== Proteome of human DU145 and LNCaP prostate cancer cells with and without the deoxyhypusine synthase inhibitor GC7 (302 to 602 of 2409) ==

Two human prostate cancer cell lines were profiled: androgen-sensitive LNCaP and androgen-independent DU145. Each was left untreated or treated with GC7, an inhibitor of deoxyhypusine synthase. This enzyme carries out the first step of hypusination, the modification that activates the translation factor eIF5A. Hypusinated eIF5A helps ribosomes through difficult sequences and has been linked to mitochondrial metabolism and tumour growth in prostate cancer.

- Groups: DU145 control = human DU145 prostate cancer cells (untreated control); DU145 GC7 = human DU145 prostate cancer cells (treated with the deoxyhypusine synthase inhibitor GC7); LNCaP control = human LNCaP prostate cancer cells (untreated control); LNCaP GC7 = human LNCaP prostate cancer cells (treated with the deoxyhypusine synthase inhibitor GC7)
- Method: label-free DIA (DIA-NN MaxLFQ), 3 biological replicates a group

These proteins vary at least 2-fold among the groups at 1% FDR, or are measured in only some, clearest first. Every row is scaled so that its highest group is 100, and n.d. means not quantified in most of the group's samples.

gene_name	accession	description	DU145 control	DU145 GC7	LNCaP control	LNCaP GC7
CBS	P35520	Cystathionine beta-synthase	22	41	96	100
ASPH	Q12797	Aspartyl/asparaginyl beta-hydroxylase	89	100	23	23
TBL1XR1	Q9BZK7	F-box-like/WD repeat-containing protein TBL1XR1	91	100	21	22
NUDT16	Q96DE0	U8 snoRNA-decapping enzyme	22	20	92	100
TFAM	Q00059	Transcription factor A, mitochondrial	39	17	100	71
HEATR5A	Q86XA9	HEAT repeat-containing protein 5A	100	97	16	20
FNDC3B	Q53EP0	Fibronectin type III domain-containing protein 3B	100	90	18	18
EHBP1L1	Q8N3D4	EH domain-binding protein 1-like protein 1	98	100	12	13
TIMM8B	Q9Y5J9	Mitochondrial import inner membrane translocase subunit Tim8 B	12	n.d.	83	100
TOLLIP	Q9H0E2	Toll-interacting protein	18	15	94	100
CCDC9B	Q6ZUT6	Coiled-coil domain-containing protein 9B	63	100	n.d.	9
ABCC4	O15439	ATP-binding cassette sub-family C member 4	20	25	95	100
NEU1	Q99519	Sialidase-1	100	92	21	20
UGDH	O60701	UDP-glucose 6-dehydrogenase	96	100	22	23
CUL4B	Q13620	Cullin-4B	23	24	100	97
MRPS11	P82912	Small ribosomal subunit protein uS11m	79	9	100	33
SHROOM2	Q13796	Protein Shroom2	n.d.	11	93	100
PDLIM1	O00151	PDZ and LIM domain protein 1	95	100	21	22
PLCB3	Q01970	1-phosphatidylinositol 4,5-bisphosphate phosphodiesterase beta-3	93	100	21	22
NAAA	Q02083	N-acylethanolamine-hydrolyzing acid amidase	18	18	100	100
ME2	P23368	NAD-dependent malic enzyme, mitochondrial	32	22	100	89
SRR	Q9GZT4	Serine racemase	17	20	95	100
BCAM	P50895	Basal cell adhesion molecule	90	100	16	18
PML	P29590	Protein PML	96	100	24	23
PDHB	P11177	Pyruvate dehydrogenase E1 component subunit beta, mitochondrial	33	14	100	92
CTSB	P07858	Cathepsin B	98	100	20	24
ERGIC1	Q969X5	Endoplasmic reticulum-Golgi intermediate compartment protein 1	22	22	99	100
PSPH	P78330	Phosphoserine phosphatase	21	36	93	100
MBLAC2	Q68D91	Acyl-coenzyme A thioesterase MBLAC2	17	24	100	95
TOR1B	O14657	Torsin-1B	100	96	18	24
NQO1	P15559	NAD(P)H dehydrogenase [quinone] 1	93	100	19	19
IDH1	O75874	Isocitrate dehydrogenase [NADP] cytoplasmic	23	24	88	100
ADGRE5	P48960	Adhesion G protein-coupled receptor E5	90	100	12	18
MACROD1	Q9BQ69	ADP-ribose glycohydrolase MACROD1	10	11	86	100
HERPUD1	Q15011	Homocysteine-responsive endoplasmic reticulum-resident ubiquitin-like domain member 1 protein	12	16	94	100
EHD4	Q9H223	EH domain-containing protein 4	100	92	27	27
ITGA6	P23229	Integrin alpha-6	90	100	21	22
SAPCD2	Q86UD0	Suppressor APC domain-containing protein 2	15	n.d.	100	91
MRPL1	Q9BYD6	Large ribosomal subunit protein uL1m	48	9	100	49
APOO	Q9BUR5	MICOS complex subunit MIC26	23	21	98	100
SLC12A2	P55011	Solute carrier family 12 member 2	21	23	93	100
SP100	P23497	Nuclear autoantigen Sp-100	92	100	17	18
HDHD2	Q9H0R4	Haloacid dehalogenase-like hydrolase domain-containing protein 2	21	16	100	93
GULP1	Q9UBP9	PTB domain-containing engulfment adapter protein 1	25	14	100	90
RB1	P06400	Retinoblastoma-associated protein	n.d.	10	100	69
MMUT	P22033	Methylmalonyl-CoA mutase, mitochondrial	61	13	100	61
RRM1	P23921	Ribonucleoside-diphosphate reductase large subunit	31	24	100	91
MRPL58	Q14197	Large ribosomal subunit protein mL62	46	10	100	28
FOXA1	P55317	Hepatocyte nuclear factor 3-alpha	20	19	93	100
CLPP	Q16740	ATP-dependent Clp protease proteolytic subunit, mitochondrial	35	19	100	91
CPNE3	O75131	Copine-3	27	27	100	99
ACAD9	Q9H845	Complex I assembly factor ACAD9, mitochondrial	29	26	100	100
IQGAP1	P46940	Ras GTPase-activating-like protein IQGAP1	87	100	22	22
MRPL2	Q5T653	Large ribosomal subunit protein uL2m	42	11	100	47
SMC6	Q96SB8	Structural maintenance of chromosomes protein 6	89	100	20	20
MFF	Q9GZY8	Mitochondrial fission factor	100	89	18	20
CD59	P13987	CD59 glycoprotein	87	100	20	21
ACAT1	P24752	Acetyl-CoA acetyltransferase, mitochondrial	40	21	100	88
GAMT	Q14353	Guanidinoacetate N-methyltransferase	11	11	100	95
MPV17L2	Q567V2	Mpv17-like protein 2	13	19	63	100
SMPDL3B	Q92485	Acid sphingomyelinase-like phosphodiesterase 3b	24	22	100	97
SLC25A33	Q9BSK2	Solute carrier family 25 member 33	13	13	75	100
VRK2	Q86Y07	Serine/threonine-protein kinase VRK2	94	100	28	23
APEH	P13798	Acylamino-acid-releasing enzyme	27	30	100	100
MMAB	Q96EY8	Corrinoid adenosyltransferase MMAB	23	22	96	100
ERO1A	Q96HE7	ERO1-like protein alpha	93	100	29	29
AIDA	Q96BJ3	Axin interactor, dorsalization-associated protein	24	21	94	100
MCAT	Q8IVS2	Malonyl-CoA-acyl carrier protein transacylase, mitochondrial	14	8	95	100
NAGA	P17050	Alpha-N-acetylgalactosaminidase	28	24	97	100
TAX1BP1	Q86VP1	Tax1-binding protein 1	100	91	26	23
ABHD10	Q9NUJ1	Palmitoyl-protein thioesterase ABHD10, mitochondrial	26	23	99	100
SH3KBP1	Q96B97	SH3 domain-containing kinase-binding protein 1	78	100	19	13
MT-ND5	P03915	NADH-ubiquinone oxidoreductase chain 5	32	13	100	62
TMX4	Q9H1E5	Thioredoxin-related transmembrane protein 4	22	26	98	100
PPP4R1	Q8TF05	Serine/threonine-protein phosphatase 4 regulatory subunit 1	92	100	24	22
PPP1R13L	Q8WUF5	RelA-associated inhibitor	100	93	24	22
PYCR3	Q53H96	Pyrroline-5-carboxylate reductase 3	25	26	100	100
MYEF2	Q9P2K5	Myelin expression factor 2	72	100	22	25
PLGRKT	Q9HBL7	Plasminogen receptor (KT)	n.d.	13	100	90
TSPAN13	O95857	Tetraspanin-13	27	22	100	94
THNSL1	Q8IYQ7	Threonine synthase-like 1	12	9	100	95
SAFB2	Q14151	Scaffold attachment factor B2	86	100	24	22
MRPL49	Q13405	Large ribosomal subunit protein mL49	61	11	100	46
ARHGEF16	Q5VV41	Rho guanine nucleotide exchange factor 16	22	23	100	100
LCMT2	O60294	tRNA wybutosine-synthesizing protein 4	21	28	100	93
TRPM4	Q8TD43	Transient receptor potential cation channel subfamily M member 4	17	18	97	100
RUFY2	Q8WXA3	RUN and FYVE domain-containing protein 2	100	96	32	18
CHDH	Q8NE62	Choline dehydrogenase, mitochondrial	n.d.	14	100	93
PTER	Q96BW5	N-acetyltaurine hydrolase	72	100	16	21
IVNS1ABP	Q9Y6Y0	Influenza virus NS1A-binding protein	100	76	10	10
TXNDC5	Q8NBS9	Thioredoxin domain-containing protein 5	100	98	29	30
PDHX	O00330	Pyruvate dehydrogenase protein X component, mitochondrial	23	23	100	82
PXDN	Q92626	Peroxidasin homolog	66	100	n.d.	10
MICAL3	Q7RTP6	[F-actin]-monooxygenase MICAL3	96	100	24	24
TAMM41	Q96BW9	Phosphatidate cytidylyltransferase, mitochondrial	22	19	100	91
VASP	P50552	Vasodilator-stimulated phosphoprotein	100	100	20	22
PXN	P49023	Paxillin	88	100	16	21
CPNE2	Q96FN4	Copine-2	100	89	n.d.	19
MEF2D	Q14814	Myocyte-specific enhancer factor 2D	100	93	15	15
USP8	P40818	Ubiquitin carboxyl-terminal hydrolase 8	93	100	26	27
RIOK3	O14730	Serine/threonine-protein kinase RIO3	18	68	76	100
HMOX1	P09601	Heme oxygenase 1	100	94	14	21
SMARCA2/SMARCA4	P51531	SWI/SNF-related matrix-associated actin-dependent regulator of chromatin subfamily A member 2	22	18	99	100
MAP1S	Q66K74	Microtubule-associated protein 1S	24	26	96	100
MRPL22	Q9NWU5	Large ribosomal subunit protein uL22m	56	11	100	29
TUFT1	Q9NNX1	Tuftelin	100	100	20	23
FH	P07954	Fumarate hydratase, mitochondrial	29	32	100	100
HADH	Q16836	Hydroxyacyl-coenzyme A dehydrogenase, mitochondrial	26	25	93	100
SLC27A3	Q5K4L6	Long-chain fatty acid transport protein 3	100	98	10	7
CDK17	Q00537	Cyclin-dependent kinase 17	100	94	8	10
MAP7	Q14244	Ensconsin	n.d.	10	97	100
BID	P55957	BH3-interacting domain death agonist	100	93	22	26
PYCR1	P32322	Pyrroline-5-carboxylate reductase 1, mitochondrial	29	27	100	97
RASAL2	Q9UJF2	Ras GTPase-activating protein nGAP	100	95	12	10
CDKAL1	Q5VV42	Threonylcarbamoyladenosine tRNA methylthiotransferase	100	93	26	20
CASP8	Q14790	Caspase-8	96	100	22	22
CRKL	P46109	Crk-like protein	92	100	25	29
ACO2	Q99798	Aconitate hydratase, mitochondrial	35	12	100	55
FOXO3	O43524	Forkhead box protein O3	9	17	90	100
MVD	P53602	Diphosphomevalonate decarboxylase	100	86	25	24
FOXRED1	Q96CU9	FAD-dependent oxidoreductase domain-containing protein 1	27	20	100	65
IQGAP2	Q13576	Ras GTPase-activating-like protein IQGAP2	19	17	88	100
TAX1BP3	O14907	Tax1-binding protein 3	97	100	21	21
LRRC20	Q8TCA0	Leucine-rich repeat-containing protein 20	98	100	25	26
ENGASE	Q8NFI3	Cytosolic endo-beta-N-acetylglucosaminidase	14	15	79	100
IGF2BP3	O00425	Insulin-like growth factor 2 mRNA-binding protein 3	83	100	17	17
TMEM205	Q6UW68	Transmembrane protein 205	24	28	89	100
C11orf68	Q9H3H3	UPF0696 protein C11orf68	81	100	29	31
DCK	P27707	Deoxycytidine kinase	30	25	98	100
SUCLA2	Q9P2R7	Succinate--CoA ligase [ADP-forming] subunit beta, mitochondrial	49	19	100	92
MIA3	Q5JRA6	Transport and Golgi organization protein 1 homolog	24	30	100	93
TNFRSF10A	O00220	Tumor necrosis factor receptor superfamily member 10A	83	100	18	20
TTC38	Q5R3I4	Tetratricopeptide repeat protein 38	n.d.	16	100	100
MRPL47	Q9HD33	Large ribosomal subunit protein uL29m	35	10	100	26
MRPL46	Q9H2W6	Large ribosomal subunit protein mL46	55	10	100	47
STEAP1	Q9UHE8	STEAP1 protein	17	15	96	100
CCDC51	Q96ER9	Mitochondrial potassium channel	26	32	89	100
PRKAR2B	P31323	cAMP-dependent protein kinase type II-beta regulatory subunit	21	15	90	100
LASP1	Q14847	LIM and SH3 domain protein 1	95	100	20	21
FDFT1	P37268	Squalene synthase	100	67	30	26
PDXDC1	Q6P996	Pyridoxal-dependent decarboxylase domain-containing protein 1	30	29	100	97
ACAD8	Q9UKU7	Isobutyryl-CoA dehydrogenase, mitochondrial	29	17	100	87
SUCLG1	P53597	Succinate--CoA ligase [ADP/GDP-forming] subunit alpha, mitochondrial	42	16	100	87
NIPSNAP1	Q9BPW8	Protein NipSnap homolog 1	30	24	90	100
CHD1L	Q86WJ1	Chromodomain-helicase-DNA-binding protein 1-like	86	100	26	26
CDKN1B	P46527	Cyclin-dependent kinase inhibitor 1B	n.d.	10	67	100
GDI1	P31150	Rab GDP dissociation inhibitor alpha	31	33	96	100
MTCH2	Q9Y6C9	Mitochondrial carrier homolog 2	28	29	95	100
SCFD1	Q8WVM8	Sec1 family domain-containing protein 1	90	100	31	32
CLN5	O75503	Bis(monoacylglycero)phosphate synthase CLN5	18	16	99	100
TLN1	Q9Y490	Talin-1	93	100	29	26
ARHGEF10	O15013	Rho guanine nucleotide exchange factor 10	98	100	19	24
MPST	P25325	3-mercaptopyruvate sulfurtransferase	32	26	97	100
CD151	P48509	CD151 antigen	94	100	27	24
ELMO1/ELMO2	Q92556	Engulfment and cell motility protein 1	68	100	13	n.d.
ABCB6	Q9NP58	ATP-binding cassette sub-family B member 6	28	28	97	100
CTSA	P10619	Lysosomal protective protein	100	88	24	27
NUDT19	A8MXV4	Acyl-coenzyme A diphosphatase NUDT19	25	25	100	100
LAMP2	P13473	Lysosome-associated membrane glycoprotein 2	24	27	80	100
RAVER1	Q8IY67	Ribonucleoprotein PTB-binding 1	100	100	27	27
OXSM	Q9NWU1	3-oxoacyl-[acyl-carrier-protein] synthase, mitochondrial	27	23	100	80
ACACA	Q13085	Acetyl-CoA carboxylase 1	26	25	100	88
BACC1	Q8IXM2	BPTF-associated chromatin complex component 1	71	100	16	21
AIFM1	O95831	Apoptosis-inducing factor 1, mitochondrial	32	34	96	100
NDUFV1	P49821	NADH dehydrogenase [ubiquinone] flavoprotein 1, mitochondrial	44	19	100	68
CTSL	P07711	Procathepsin L	91	100	26	31
STARD10	Q9Y365	START domain-containing protein 10	15	15	88	100
MYO1E	Q12965	Unconventional myosin-Ie	100	91	25	24
MYCBP2	O75592	E3 ubiquitin-protein ligase MYCBP2	23	23	98	100
PRKCA	P17252	Protein kinase C alpha type	89	100	n.d.	20
ARFIP1	P53367	Arfaptin-1	27	27	94	100
SDCBP	O00560	Syntenin-1	100	54	22	19
ARL3	P36405	ADP-ribosylation factor-like protein 3	33	30	94	100
PFN2	P35080	Profilin-2	100	95	28	29
TOR1AIP2	Q8NFQ8	Torsin-1A-interacting protein 2	100	99	28	26
PIK3R2	O00459	Phosphatidylinositol 3-kinase regulatory subunit beta	24	22	100	99
TCIRG1	Q13488	V-type proton ATPase 116 kDa subunit a 3	30	23	96	100
EGFR	P00533	Epidermal growth factor receptor	74	100	26	28
PNPLA2	Q96AD5	Patatin-like phospholipase domain-containing protein 2	17	19	99	100
TOMM70	O94826	Mitochondrial import receptor subunit TOM70	29	35	92	100
USP43	Q70EL4	Ubiquitin carboxyl-terminal hydrolase 43	13	16	100	96
PECR	Q9BY49	Peroxisomal trans-2-enoyl-CoA reductase	n.d.	13	86	100
LRSAM1	Q6UWE0	E3 ubiquitin-protein ligase LRSAM1	25	22	100	93
CACUL1	Q86Y37	CDK2-associated and cullin domain-containing protein 1	100	97	18	19
HMGB3	O15347	High mobility group protein B3	92	100	28	32
AP3M1	Q9Y2T2	AP-3 complex subunit mu-1	100	95	29	28
SHKBP1	Q8TBC3	SH3KBP1-binding protein 1	100	80	11	18
TOM1	O60784	Target of Myb1 membrane trafficking protein	23	28	96	100
TBC1D9B	Q66K14	TBC1 domain family member 9B	23	23	99	100
LARS2	Q15031	Leucine--tRNA ligase, mitochondrial	33	25	100	80
ACBD6	Q9BR61	Acyl-CoA-binding domain-containing protein 6	100	76	15	23
MGAT2	Q10469	Alpha-1,6-mannosyl-glycoprotein 2-beta-N-acetylglucosaminyltransferase	100	89	30	33
HDHD3	Q9BSH5	Haloacid dehalogenase-like hydrolase domain-containing protein 3	27	23	90	100
CLDN3	O15551	Claudin-3	99	100	14	10
DSC2	Q02487	Desmocollin-2	14	21	100	88
PRRC2B	Q5JSZ5	Protein PRRC2B	22	24	100	91
CBR1	P16152	Carbonyl reductase [NADPH] 1	99	100	31	31
CBR3	O75828	Carbonyl reductase [NADPH] 3	100	95	24	25
ERAL1	O75616	GTPase Era, mitochondrial	88	n.d.	100	21
ARPC1A	Q92747	Actin-related protein 2/3 complex subunit 1A	29	27	100	95
PRORP	O15091	Mitochondrial ribonuclease P catalytic subunit	100	9	33	17
RRAS	P10301	Ras-related protein R-Ras	97	100	20	22
TFB1M	Q8WVM0	Dimethyladenosine transferase 1, mitochondrial	79	20	100	84
ANXA5	P08758	Annexin A5	98	100	30	30
C8orf82	Q6P1X6	UPF0598 protein C8orf82	13	18	100	84
PTTG1IP	P53801	Pituitary tumor-transforming gene 1 protein-interacting protein	100	82	14	14
NSMCE4A	Q9NXX6	Non-structural maintenance of chromosomes element 4 homolog A	75	100	20	21
COPS7A	Q9UBW8	COP9 signalosome complex subunit 7a	31	28	95	100
SIL1	Q9H173	Nucleotide exchange factor SIL1	25	24	100	96
GUSB	P08236	Beta-glucuronidase	25	33	96	100
KCTD9	Q7L273	BTB/POZ domain-containing protein KCTD9	100	74	27	23
METTL1	Q9UBP6	tRNA (guanine-N(7)-)-methyltransferase	100	97	25	27
ENOPH1	Q9UHY7	Enolase-phosphatase E1	30	30	95	100
IGFBP2	P18065	Insulin-like growth factor-binding protein 2	n.d.	19	100	86
SNX9	Q9Y5X1	Sorting nexin-9	82	100	25	27
MRPS7	Q9Y2R9	Small ribosomal subunit protein uS7m	100	11	100	35
DGKH	Q86XP1	Diacylglycerol kinase eta	17	22	97	100
STRN3	Q13033	Striatin-3	90	100	30	33
KRT18	P05783	Keratin, type I cytoskeletal 18	94	100	30	32
EIF2D	P41214	Eukaryotic translation initiation factor 2D	97	100	28	30
NIPSNAP3A	Q9UFN0	Protein NipSnap homolog 3A	28	25	91	100
LONP1	P36776	Lon protease homolog, mitochondrial	32	35	99	100
ZNG1A	Q9BRT8	Zinc-regulated GTPase metalloprotein activator 1A	n.d.	19	89	100
LYRM7	Q5U5X0	Complex III assembly factor LYRM7	19	n.d.	100	82
LYPLAL1	Q5VWZ2	Lysophospholipase-like protein 1	27	30	100	96
PDIA5	Q14554	Protein disulfide-isomerase A5	31	32	100	100
SPTAN1	Q13813	Spectrin alpha chain, non-erythrocytic 1	87	100	25	27
PLPBP	O94903	Pyridoxal phosphate homeostasis protein	95	100	29	26
REPIN1	Q9BWE0	DNA-binding protein REPIN1	27	22	94	100
FRYL	O94915	Protein furry homolog-like	97	100	31	28
GABARAPL2	P60520	Gamma-aminobutyric acid receptor-associated protein-like 2	100	88	24	21
GMPPB	Q9Y5P6	Mannose-1-phosphate guanylyltransferase catalytic subunit beta	34	34	100	100
AAMP	Q13685	Angio-associated migratory cell protein	100	70	31	27
YWHAH	Q04917	14-3-3 protein eta	83	100	27	28
EHHADH	Q08426	Peroxisomal bifunctional enzyme	79	100	n.d.	15
CLIC1	O00299	Chloride intracellular channel protein 1	100	97	29	30
DAP3	P51398	Small ribosomal subunit protein mS29	84	8	100	35
UFC1	Q9Y3C8	Ubiquitin-fold modifier-conjugating enzyme 1	100	90	31	31
ERI1	Q8IV48	3'-5' exoribonuclease 1	86	100	26	27
USP32	Q8NFA0	Ubiquitin carboxyl-terminal hydrolase 32	95	100	29	20
TPM4	P67936	Tropomyosin alpha-4 chain	100	93	18	24
DOCK5	Q9H7D0	Dedicator of cytokinesis protein 5	100	99	27	25
CSNK2A2	P19784	Casein kinase II subunit alpha'	100	96	30	32
RDH13	Q8NBN7	Retinol dehydrogenase 13	27	28	95	100
H1-10	Q92522	Histone H1.10	24	47	87	100
GFM1	Q96RP9	Elongation factor G, mitochondrial	55	16	100	74
PARD6B	Q9BYG5	Partitioning defective 6 homolog beta	92	100	26	29
CHLSN	Q9BRJ6	Protein cholesin	29	31	97	100
SLC9A1	P19634	Sodium/hydrogen exchanger 1	10	11	84	100
COG3	Q96JB2	Conserved oligomeric Golgi complex subunit 3	31	28	100	98
RIC8A	Q9NPQ8	Chaperone Ric-8A	100	97	32	33
PEBP1	P30086	Phosphatidylethanolamine-binding protein 1	32	35	94	100
ASNS	P08243	Asparagine synthetase [glutamine-hydrolyzing]	28	57	93	100
TTI2	Q6NXR4	TELO2-interacting protein 2	100	85	18	23
ERCC6	Q03468	DNA excision repair protein ERCC-6	35	24	100	95
BDH1	Q02338	D-beta-hydroxybutyrate dehydrogenase, mitochondrial	24	23	100	100
CPT1A	P50416	Carnitine O-palmitoyltransferase 1, liver isoform	30	30	100	96
MRPS9	P82933	Small ribosomal subunit protein uS9m	84	15	100	34
KIF23	Q02241	Kinesin-like protein KIF23	100	64	14	14
PLIN3	O60664	Perilipin-3	96	100	32	34
CENPB	P07199	Major centromere autoantigen B	27	26	94	100
ELMO3	Q96BJ8	Engulfment and cell motility protein 3	25	28	100	94
TCAF1	Q9Y4C2	TRPM8 channel-associated factor 1	50	24	100	82
NDUFS1	P28331	NADH-ubiquinone oxidoreductase 75 kDa subunit, mitochondrial	46	20	100	58
EPCAM	P16422	Epithelial cell adhesion molecule	26	34	91	100
SETD7	Q8WTS6	Histone-lysine N-methyltransferase SETD7	29	34	90	100
NDUFB9	Q9Y6M9	NADH dehydrogenase [ubiquinone] 1 beta subcomplex subunit 9	46	25	100	80
YPEL5	P62699	Protein yippee-like 5	100	97	15	27
MTCL2	O94964	Microtubule cross-linking factor 2	16	21	100	89
RTCA	O00442	RNA 3'-terminal phosphate cyclase	31	33	96	100
TRIM16	O95361	Tripartite motif-containing protein 16	95	100	23	27
KIAA2013	Q8IYS2	Uncharacterized protein KIAA2013	30	30	97	100
UFL1	O94874	E3 UFM1-protein ligase 1	32	36	98	100
NARS1	O43776	Asparagine--tRNA ligase, cytoplasmic	33	45	94	100
CEP44	Q9C0F1	Centrosomal protein of 44 kDa	24	26	98	100
TMEM192	Q8IY95	Transmembrane protein 192	12	23	100	94
ESYT2	A0FGR8	Extended synaptotagmin-2	87	100	32	33
TMPPE	Q6ZT21	Transmembrane protein with metallophosphoesterase domain	17	20	90	100
PBRM1	Q86U86	Protein polybromo-1	28	26	100	99
GATD3	P0DPI2	Glutamine amidotransferase-like class 1 domain-containing protein 3, mitochondrial	28	28	99	100
HOOK1	Q9UJC3	Protein Hook homolog 1	33	26	100	98
BAZ1A	Q9NRL2	Bromodomain adjacent to zinc finger domain protein 1A	100	93	28	25
MTCL1	Q9Y4B5	Microtubule cross-linking factor 1	98	100	14	17
ANLN	Q9NQW6	Anillin	100	49	22	17
SFT2D3	Q587I9	Vesicle transport protein SFT2C	13	18	86	100
RHBDD2	Q6NTF9	Rhomboid domain-containing protein 2	21	23	77	100
PKM	P14618	Pyruvate kinase PKM	95	100	33	33
HEATR3	Q7Z4Q2	HEAT repeat-containing protein 3	93	100	33	30
SHCBP1	Q8NEM2	SHC SH2 domain-binding protein 1	100	60	33	16
PROSER2	Q86WR7	Proline and serine-rich protein 2	86	100	17	15
AP3B1	O00203	AP-3 complex subunit beta-1	91	100	30	31
SMC5	Q8IY18	Structural maintenance of chromosomes protein 5	83	100	28	26
TOM1L2	Q6ZVM7	TOM1-like protein 2	37	18	94	100
BET1L	Q9NYM9	BET1-like protein	51	19	100	93
DNAJB6	O75190	DnaJ homolog subfamily B member 6	100	69	25	22
CHRAC1	Q9NRG0	Chromatin accessibility complex protein 1	100	92	26	24
KLHL42	Q9P2K6	Kelch-like protein 42	17	n.d.	80	100
PCBD2	Q9H0N5	Pterin-4-alpha-carbinolamine dehydratase 2	22	20	90	100
RAB32	Q13637	Ras-related protein Rab-32	90	100	30	32
TIMM17B	O60830	Mitochondrial import inner membrane translocase subunit Tim17-B	27	27	97	100
EGLN1	Q9GZT9	Egl nine homolog 1	100	83	25	23